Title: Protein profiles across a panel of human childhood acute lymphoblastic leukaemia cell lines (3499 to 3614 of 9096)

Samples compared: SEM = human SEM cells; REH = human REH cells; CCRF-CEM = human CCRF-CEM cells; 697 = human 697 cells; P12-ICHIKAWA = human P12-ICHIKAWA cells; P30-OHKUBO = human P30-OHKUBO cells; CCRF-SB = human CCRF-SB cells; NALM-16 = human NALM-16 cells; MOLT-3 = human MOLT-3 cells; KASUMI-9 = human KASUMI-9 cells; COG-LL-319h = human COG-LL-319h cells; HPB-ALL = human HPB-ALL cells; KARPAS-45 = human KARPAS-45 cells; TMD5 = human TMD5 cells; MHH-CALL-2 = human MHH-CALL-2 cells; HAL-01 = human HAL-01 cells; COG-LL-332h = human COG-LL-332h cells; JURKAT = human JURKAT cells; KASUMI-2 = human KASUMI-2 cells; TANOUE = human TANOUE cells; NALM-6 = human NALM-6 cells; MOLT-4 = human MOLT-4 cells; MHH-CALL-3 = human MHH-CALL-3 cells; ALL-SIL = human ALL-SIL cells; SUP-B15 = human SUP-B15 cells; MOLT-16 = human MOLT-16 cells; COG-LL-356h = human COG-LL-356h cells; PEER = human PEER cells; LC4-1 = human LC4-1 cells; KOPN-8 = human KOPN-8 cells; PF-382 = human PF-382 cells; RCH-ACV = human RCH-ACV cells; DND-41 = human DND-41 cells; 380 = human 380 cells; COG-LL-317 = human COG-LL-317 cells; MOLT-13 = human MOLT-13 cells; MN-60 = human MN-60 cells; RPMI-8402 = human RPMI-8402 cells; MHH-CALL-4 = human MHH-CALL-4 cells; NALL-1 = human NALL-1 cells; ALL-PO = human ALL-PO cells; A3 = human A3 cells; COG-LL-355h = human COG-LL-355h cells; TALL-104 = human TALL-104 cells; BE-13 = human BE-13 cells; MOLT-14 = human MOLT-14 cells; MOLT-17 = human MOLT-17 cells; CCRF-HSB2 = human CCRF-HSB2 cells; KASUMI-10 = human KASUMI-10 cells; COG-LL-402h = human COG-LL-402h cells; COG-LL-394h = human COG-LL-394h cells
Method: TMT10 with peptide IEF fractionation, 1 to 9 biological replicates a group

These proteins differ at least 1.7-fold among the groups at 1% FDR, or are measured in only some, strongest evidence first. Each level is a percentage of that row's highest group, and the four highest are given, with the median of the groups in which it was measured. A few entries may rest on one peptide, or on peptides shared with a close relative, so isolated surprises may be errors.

MAPK regulated corepressor interacting protein 2 (MCRIP2) [Q9BUT9]: CCRF-SB (100), TANOUE (94), COG-LL-356h (92), LC4-1 (76), median of 51 (53); coenzyme Q2, polyprenyltransferase (COQ2) [ENSP00000427146.1]: CCRF-SB (100), SEM (89), 697 (81), KASUMI-2 (72), median of 50 (38); filamin A interacting protein 1 like (FILIP1L) [ENSP00000419874.2]: TALL-104 (100), COG-LL-402h (90), KASUMI-2 (65), MHH-CALL-2 (49), median of 46 (15); ATP-dependent RNA helicase DDX19B (DDX19B) [Q9UMR2]: COG-LL-394h (100), MN-60 (84), CCRF-SB (82), HAL-01 (81), median of 51 (60); Adhesion G protein-coupled receptor A3 (ADGRA3) [Q8IWK6]: SUP-B15 (100), 697 (87), LC4-1 (82), KASUMI-9 (78), median of 51 (46); Host cell factor 2 (HCFC2) [Q9Y5Z7]: TALL-104 (100), COG-LL-394h (88), MHH-CALL-3 (78), CCRF-HSB2 (76), median of 51 (59); Sodium- and chloride-dependent taurine transporter (SLC6A6) [P31641]: ALL-SIL (100), MOLT-16 (94), CCRF-CEM (94), KARPAS-45 (84), median of 49 (50); methionyl aminopeptidase 2 (METAP2) [ENSP00000450063.1]: HPB-ALL (100), NALL-1 (79), HAL-01 (70), NALM-6 (61), median of 51 (39); Endoplasmic reticulum lectin 1 (ERLEC1) [Q96DZ1]: TALL-104 (100), COG-LL-355h (79), COG-LL-394h (73), MHH-CALL-3 (66), median of 51 (56); RAB12, member RAS oncogene family (RAB12) [ENSP00000497886.1]: MHH-CALL-2 (100), MN-60 (92), TANOUE (92), KASUMI-10 (92), median of 51 (63); Lysosomal phospholipase A and acyltransferase (PLA2G15) [Q8NCC3]: KASUMI-10 (100), COG-LL-355h (91), CCRF-HSB2 (74), LC4-1 (69), median of 51 (40); ceramide synthase 1 (CERS1) [ENSP00000471428.1]: A3 (100), MHH-CALL-2 (77), REH (65), NALM-16 (63), median of 27 (10); Deoxyribonuclease-1-like 1 (DNASE1L1) [P49184]: KASUMI-10 (100), COG-LL-394h (41), TALL-104 (33), RPMI-8402 (30), median of 47 (16); Protein Hook homolog 3 (HOOK3) [Q86VS8]: KOPN-8 (100), DND-41 (94), CCRF-HSB2 (85), SUP-B15 (83), median of 51 (63); Actin-binding protein WASF2 (WASF2) [Q9Y6W5]: COG-LL-394h (100), TALL-104 (96), COG-LL-355h (93), MHH-CALL-4 (78), median of 51 (57); Ran guanine nucleotide release factor (RANGRF) [Q9HD47]: TANOUE (100), PEER (71), DND-41 (68), A3 (67), median of 51 (49); G-protein coupled receptor 68 (GPR68) [Q15743]: TALL-104 (100), MHH-CALL-4 (85), CCRF-CEM (67), COG-LL-332h (56), median of 31 (13); E3 ubiquitin-protein ligase LRSAM1 (LRSAM1) [Q6UWE0]: MOLT-14 (100), MN-60 (93), CCRF-SB (92), COG-LL-356h (87), median of 51 (52); TRIO and F-actin-binding protein (TRIOBP) [Q9H2D6]: COG-LL-394h (100), MHH-CALL-3 (99), COG-LL-355h (93), 380 (92), median of 51 (58); Lymphocyte antigen 75 (LY75) [O60449]: COG-LL-356h (100), COG-LL-355h (85), CCRF-SB (83), KASUMI-10 (80), median of 51 (44).
Taperin (TPRN) [Q4KMQ1]: SEM (100), MHH-CALL-3 (99), SUP-B15 (91), LC4-1 (83), median of 51 (54); ubiquitin specific peptidase 3 (USP3) [ENSP00000268049.7]: RCH-ACV (100), COG-LL-317 (98), 697 (98), HPB-ALL (87), median of 51 (73); RHO family interacting cell polarization regulator 2 (RIPOR2) [ENSP00000441138.2]: RPMI-8402 (100), COG-LL-394h (94), 380 (92), MOLT-13 (84), median of 51 (46); SH2 domain-containing adapter protein B (SHB) [Q15464]: HPB-ALL (100), ALL-SIL (75), A3 (75), CCRF-CEM (60), median of 48 (23); NADH dehydrogenase [ubiquinone] 1 alpha subcomplex assembly factor 2 (NDUFAF2) [Q8N183]: TANOUE (100), 697 (100), MN-60 (93), NALM-6 (87), median of 51 (56); DNA polymerase lambda (POLL) [Q9UGP5]: KOPN-8 (100), DND-41 (98), COG-LL-356h (97), PEER (95), median of 51 (72); Ras-related protein Rab-35 (RAB35) [Q15286]: TALL-104 (100), TANOUE (69), CCRF-HSB2 (67), COG-LL-394h (65), median of 51 (51); 2-methoxy-6-polyprenyl-1,4-benzoquinol methylase, mitochondrial (COQ5) [Q5HYK3]: KASUMI-10 (100), HAL-01 (56), COG-LL-355h (55), COG-LL-402h (55), median of 51 (39); Proton-coupled zinc antiporter SLC30A9, mitochondrial (SLC30A9) [Q6PML9]: RPMI-8402 (100), COG-LL-402h (99), MN-60 (98), LC4-1 (97), median of 51 (69); Partner of Y14 and mago (PYM1) [Q9BRP8]: MN-60 (100), DND-41 (71), COG-LL-394h (68), KOPN-8 (68), median of 51 (50); NADH-cytochrome b5 reductase 2 (CYB5R2) [Q6BCY4]: CCRF-SB (100), COG-LL-356h (78), TANOUE (74), MN-60 (47), median of 50 (9); solute carrier family 35 member B3 (SLC35B3) [ENSP00000498054.1]: CCRF-SB (100), COG-LL-402h (88), MHH-CALL-4 (85), COG-LL-356h (85), median of 51 (49); Multivesicular body subunit 12A (MVB12A) [Q96EY5]: JURKAT (100), PF-382 (88), RPMI-8402 (84), TMD5 (83), median of 51 (63); Leucine zipper putative tumor suppressor 2 (LZTS2) [Q9BRK4]: COG-LL-394h (100), SUP-B15 (94), KASUMI-9 (93), REH (85), median of 51 (50); Eukaryotic translation initiation factor 2D (EIF2D) [P41214]: MN-60 (100), CCRF-SB (86), TANOUE (85), COG-LL-356h (74), median of 51 (55); PHD finger protein 6 (PHF6) [Q8IWS0]: SUP-B15 (100), REH (99), PF-382 (94), 697 (94), median of 51 (76); Glycine cleavage system H protein, mitochondrial (GCSH) [P23434]: MN-60 (100), 697 (69), RPMI-8402 (66), P30-OHKUBO (66), median of 51 (48); Protein transport protein Sec24D (SEC24D) [O94855]: TALL-104 (100), TANOUE (92), CCRF-SB (88), BE-13 (83), median of 51 (56); Beclin-1 (BECN1) [Q14457]: CCRF-SB (100), MN-60 (93), COG-LL-356h (89), COG-LL-394h (87), median of 51 (60); Non-histone chromosomal protein HMG-14 (HMGN1) [P05114]: MHH-CALL-2 (100), NALM-16 (97), COG-LL-355h (76), COG-LL-332h (71), median of 51 (50).
5-taurinomethyluridine-[tRNA] synthase subunit MTO1, mitochondrial (MTO1) [Q9Y2Z2]: MN-60 (100), BE-13 (71), CCRF-SB (63), ALL-SIL (63), median of 51 (47); Protein N-terminal glutamine amidohydrolase (NTAQ1) [Q96HA8]: MOLT-13 (100), COG-LL-332h (98), RPMI-8402 (97), MOLT-17 (88), median of 51 (55); Zinc finger FYVE domain-containing protein 21 (ZFYVE21) [Q9BQ24]: A3 (100), CCRF-CEM (80), HPB-ALL (75), TMD5 (73), median of 51 (48); Neutral amino acid transporter 9 (SLC38A9) [Q8NBW4]: TALL-104 (100), COG-LL-355h (73), COG-LL-402h (60), TMD5 (55), median of 51 (39); TSC22 domain family protein 4 (TSC22D4) [Q9Y3Q8]: KASUMI-2 (100), NALL-1 (92), SUP-B15 (90), MHH-CALL-4 (88), median of 51 (57); Rho-associated protein kinase 2 (ROCK2) [O75116]: MHH-CALL-4 (100), KASUMI-2 (95), 697 (95), MHH-CALL-3 (86), median of 51 (71); PTTG1 interacting protein (PTTG1IP) [ENSP00000380984.3]: TALL-104 (100), COG-LL-317 (73), COG-LL-332h (55), CCRF-HSB2 (50), median of 51 (28); Tyrosine-protein kinase JAK1 (JAK1) [P23458]: MHH-CALL-3 (100), KOPN-8 (87), TALL-104 (86), NALM-16 (85), median of 51 (57); Actin-related protein 2/3 complex subunit 4 (ARPC4) [P59998]: TALL-104 (100), COG-LL-394h (69), KASUMI-10 (58), CCRF-SB (58), median of 51 (39); Zinc finger and BTB domain-containing protein 21 (ZBTB21) [Q9ULJ3]: RPMI-8402 (100), MOLT-3 (89), P12-ICHIKAWA (84), MHH-CALL-2 (81), median of 51 (56); DEP domain-containing protein 1B (DEPDC1B) [Q8WUY9]: 697 (100), MHH-CALL-2 (81), A3 (79), CCRF-CEM (79), median of 51 (55); Mitochondrial tRNA methylthiotransferase CDK5RAP1 (CDK5RAP1) [Q96SZ6]: TANOUE (100), MOLT-16 (91), MOLT-4 (84), PEER (83), median of 51 (59); Cx9C motif-containing protein 4 (CMC4) [P56277]: TALL-104 (100), NALL-1 (82), KASUMI-10 (69), COG-LL-356h (61), median of 51 (29); Armadillo repeat-containing X-linked protein 3 (ARMCX3) [Q9UH62]: KASUMI-10 (100), MN-60 (68), HPB-ALL (51), PEER (45), median of 51 (38); RNA binding motif single stranded interacting protein 1 (RBMS1) [ENSP00000386347.1]: MOLT-16 (100), TALL-104 (100), DND-41 (97), MOLT-17 (96), median of 51 (52); Acid sphingomyelinase-like phosphodiesterase 3b (SMPDL3B) [Q92485]: TANOUE (100), LC4-1 (59), CCRF-CEM (54), PEER (52), median of 43 (17); Ras-related protein R-Ras2 (RRAS2) [P62070]: ALL-SIL (100), DND-41 (90), CCRF-HSB2 (56), COG-LL-356h (52), median of 34 (15); heme oxygenase 2 (HMOX2) [ENSP00000477572.1]: TALL-104 (100), MOLT-16 (84), A3 (68), MOLT-17 (62), median of 51 (30); mitochondrial transcription rescue factor 1 (MTRES1) [ENSP00000485698.1]: ALL-PO (100), KASUMI-10 (85), COG-LL-355h (80), COG-LL-402h (74), median of 51 (49); G kinase-anchoring protein 1 (GKAP1) [Q5VSY0]: KARPAS-45 (100), RPMI-8402 (82), PF-382 (78), MHH-CALL-3 (75), median of 51 (40).
DNA polymerase zeta catalytic subunit (REV3L) [O60673]: KARPAS-45 (100), ALL-PO (93), MOLT-17 (90), DND-41 (83), median of 51 (53); Transcription factor Jun (JUN) [P05412]: HPB-ALL (100), COG-LL-355h (70), ALL-SIL (66), NALM-16 (64), median of 47 (28); Glucose-induced degradation protein 4 homolog (GID4) [Q8IVV7]: KARPAS-45 (100), JURKAT (69), HPB-ALL (63), A3 (62), median of 51 (42); Geranylgeranyl transferase type-2 subunit alpha (RABGGTA) [Q92696]: COG-LL-356h (100), CCRF-SB (93), TALL-104 (90), A3 (82), median of 51 (54); Transcription factor IIIB 90 kDa subunit (BRF1) [Q92994]: COG-LL-394h (100), MHH-CALL-4 (100), NALL-1 (97), KASUMI-9 (96), median of 51 (59); TRPM8 channel-associated factor 2 (TCAF2) [A6NFQ2]: COG-LL-356h (100), TALL-104 (100), MHH-CALL-2 (78), DND-41 (64), median of 51 (31); Protein Hook homolog 1 (HOOK1) [Q9UJC3]: COG-LL-356h (100), CCRF-SB (94), MOLT-16 (49), COG-LL-319h (43), median of 37 (9); Rab GDP dissociation inhibitor beta (GDI2) [P50395]: KASUMI-10 (100), KOPN-8 (88), SUP-B15 (87), MHH-CALL-4 (78), median of 51 (67); Rab9 effector protein with kelch motifs (RABEPK) [Q7Z6M1]: 697 (100), MHH-CALL-3 (92), TANOUE (92), ALL-PO (91), median of 51 (64); Protein DENND6A (DENND6A) [Q8IWF6]: JURKAT (100), MOLT-3 (88), PF-382 (87), 380 (85), median of 51 (63); DnaJ homolog subfamily B member 2 (DNAJB2) [P25686]: TALL-104 (100), MN-60 (85), JURKAT (81), COG-LL-356h (71), median of 51 (45); caspase 8 associated protein 2 (CASP8AP2) [ENSP00000478179.1]: REH (100), COG-LL-394h (93), MOLT-17 (88), PF-382 (83), median of 51 (65); Elongation factor 1-alpha 2 (EEF1A2) [Q05639]: 697 (100), RCH-ACV (87), KOPN-8 (80), COG-LL-356h (59), median of 51 (27); Hsp70-binding protein 1 (HSPBP1) [Q9NZL4]: A3 (100), BE-13 (95), KARPAS-45 (91), JURKAT (88), median of 51 (60); DNA topoisomerase 2-alpha (TOP2A) [P11388]: HPB-ALL (100), MOLT-17 (91), RPMI-8402 (77), SUP-B15 (73), median of 51 (51); Rab11 family-interacting protein 2 (RAB11FIP2) [Q7L804]: LC4-1 (100), A3 (97), P30-OHKUBO (95), 697 (93), median of 51 (66); WD repeat and FYVE domain-containing protein 1 (WDFY1) [Q8IWB7]: COG-LL-355h (100), TALL-104 (72), TMD5 (68), NALM-16 (64), median of 51 (37); BCL-6 corepressor (BCOR) [Q6W2J9]: KARPAS-45 (100), RPMI-8402 (97), KOPN-8 (89), 380 (89), median of 51 (71); coiled-coil domain containing 126 (CCDC126) [ENSP00000406558.1]: TANOUE (100), HPB-ALL (60), MOLT-16 (59), A3 (57), median of 51 (33); Signal recognition particle 14 kDa protein (SRP14) [P37108]: COG-LL-402h (100), COG-LL-319h (99), MHH-CALL-2 (95), ALL-SIL (94), median of 51 (80).
Twinfilin-1 (TWF1) [Q12792]: TANOUE (100), TALL-104 (97), KASUMI-9 (87), SEM (86), median of 51 (64); Interleukin-1 receptor-associated kinase-like 2 (IRAK2) [O43187]: SEM (100), COG-LL-356h (43), TMD5 (39), CCRF-SB (34), median of 50 (17); POU domain, class 2, transcription factor 1 (POU2F1) [P14859]: COG-LL-402h (100), COG-LL-319h (91), COG-LL-394h (87), MHH-CALL-3 (83), median of 51 (55); EH domain-containing protein 2 (EHD2) [Q9NZN4]: RPMI-8402 (100), MOLT-3 (41), MOLT-4 (38), BE-13 (31), median of 51 (6); Dipeptidyl peptidase 9 (DPP9) [Q86TI2]: TALL-104 (100), ALL-PO (78), CCRF-SB (78), MN-60 (74), median of 51 (61); Leucine-rich repeat flightless-interacting protein 1 (LRRFIP1) [Q32MZ4]: TMD5 (100), SUP-B15 (94), MHH-CALL-2 (93), COG-LL-319h (87), median of 51 (55); Zinc finger MYM-type protein 2 (ZMYM2) [Q9UBW7]: COG-LL-402h (100), MOLT-14 (91), NALL-1 (87), SUP-B15 (87), median of 51 (68); Peptidyl-prolyl cis-trans isomerase NIMA-interacting 4 (PIN4) [Q9Y237]: COG-LL-319h (100), DND-41 (87), BE-13 (80), RPMI-8402 (80), median of 51 (51); ubiquitin specific peptidase 46 (USP46) [ENSP00000390102.2]: 697 (100), NALM-16 (100), RCH-ACV (82), COG-LL-402h (79), median of 51 (55); Serine hydrolase BPHL (BPHL) [Q86WA6]: MN-60 (100), 697 (87), ALL-PO (85), NALM-6 (70), median of 51 (48); Syntaxin-4 (STX4) [Q12846]: TALL-104 (100), COG-LL-355h (61), MN-60 (61), KASUMI-10 (61), median of 51 (43); Alanine--tRNA ligase, cytoplasmic (AARS1) [P49588]: SUP-B15 (100), KASUMI-9 (79), LC4-1 (79), KARPAS-45 (78), median of 51 (66); Isocitrate dehydrogenase [NAD] subunit beta, mitochondrial (IDH3B) [O43837]: JURKAT (100), COG-LL-356h (87), CCRF-SB (86), P12-ICHIKAWA (77), median of 51 (51); G protein-coupled receptor 155 (GPR155) [ENSP00000481104.1]: NALM-6 (100), KARPAS-45 (79), 697 (70), ALL-SIL (40), median of 45 (21); Killer cell lectin-like receptor subfamily G member 2 (KLRG2) [A4D1S0]: MOLT-4 (100), NALM-16 (89), MOLT-16 (74), PF-382 (62), median of 45 (12); Coiled-coil domain-containing protein 92 (CCDC92) [Q53HC0]: CCRF-HSB2 (100), P12-ICHIKAWA (99), TALL-104 (94), COG-LL-317 (93), median of 51 (53); Histone-lysine N-methyltransferase SMYD3 (SMYD3) [Q9H7B4]: KARPAS-45 (100), A3 (91), JURKAT (81), ALL-SIL (80), median of 51 (60); Lanosterol synthase (LSS) [P48449]: CCRF-HSB2 (100), JURKAT (91), ALL-PO (86), COG-LL-356h (84), median of 51 (52); Cysteine protease ATG4A (ATG4A) [Q8WYN0]: KASUMI-10 (100), KARPAS-45 (83), TALL-104 (75), A3 (74), median of 51 (53); N-acyl-phosphatidylethanolamine-hydrolyzing phospholipase D (NAPEPLD) [Q6IQ20]: MOLT-4 (100), KARPAS-45 (76), PF-382 (72), PEER (67), median of 51 (39).
Transcription factor E2F8 (E2F8) [A0AVK6]: HPB-ALL (100), 380 (89), MHH-CALL-3 (85), NALL-1 (74), median of 51 (43); E3 ubiquitin-protein ligase TRIM68 (TRIM68) [Q6AZZ1]: SUP-B15 (100), KASUMI-10 (97), RPMI-8402 (96), MHH-CALL-3 (92), median of 51 (72); zinc finger and BTB domain containing 8 opposite strand (ZBTB8OS) [ENSP00000483675.1]: CCRF-SB (100), COG-LL-356h (96), BE-13 (94), MN-60 (90), median of 51 (44); solute carrier family 43 member 3 (SLC43A3) [ENSP00000435893.1]: HAL-01 (100), TANOUE (31), COG-LL-356h (19), HPB-ALL (18), median of 20 (9); Metal transporter CNNM4 (CNNM4) [Q6P4Q7]: COG-LL-356h (100), CCRF-SB (81), TALL-104 (80), COG-LL-355h (77), median of 51 (53); N-sulphoglucosamine sulphohydrolase (SGSH) [P51688]: COG-LL-355h (100), KASUMI-10 (57), MOLT-13 (53), SUP-B15 (47), median of 46 (19); Medium-chain specific acyl-CoA dehydrogenase, mitochondrial (ACADM) [P11310]: MN-60 (100), COG-LL-356h (63), BE-13 (61), TMD5 (47), median of 51 (33); AP-3 complex subunit delta-1 (AP3D1) [O14617]: TALL-104 (100), CCRF-SB (90), COG-LL-394h (89), BE-13 (89), median of 51 (70); Protein O-mannosyl-transferase TMEM260 (TMEM260) [Q9NX78]: KASUMI-10 (100), MHH-CALL-4 (98), COG-LL-394h (75), SEM (75), median of 49 (52); tRNA methyltransferase 10 homolog A (TRMT10A) [Q8TBZ6]: HPB-ALL (100), NALM-16 (75), MOLT-4 (68), KARPAS-45 (68), median of 51 (48); Protein FAM91A1 (FAM91A1) [Q658Y4]: SUP-B15 (100), TALL-104 (90), NALL-1 (86), MOLT-3 (85), median of 51 (67); Methylglutaconyl-CoA hydratase, mitochondrial (AUH) [Q13825]: TALL-104 (100), COG-LL-355h (91), MHH-CALL-4 (72), TMD5 (65), median of 51 (49); Zinc finger protein 773 (ZNF773) [Q6PK81]: COG-LL-317 (100), MOLT-13 (94), TMD5 (92), 380 (90), median of 51 (64); Mitochondrial carrier homolog 1 (MTCH1) [Q9NZJ7]: COG-LL-355h (100), ALL-SIL (97), MOLT-4 (68), KASUMI-10 (65), median of 51 (46); Protein O-linked-mannose beta-1,4-N-acetylglucosaminyltransferase 2 (POMGNT2) [Q8NAT1]: JURKAT (100), P12-ICHIKAWA (96), COG-LL-332h (86), MOLT-4 (84), median of 51 (43); DEP domain-containing protein 1A (DEPDC1) [Q5TB30]: RPMI-8402 (100), HPB-ALL (90), CCRF-CEM (88), MOLT-17 (87), median of 51 (55).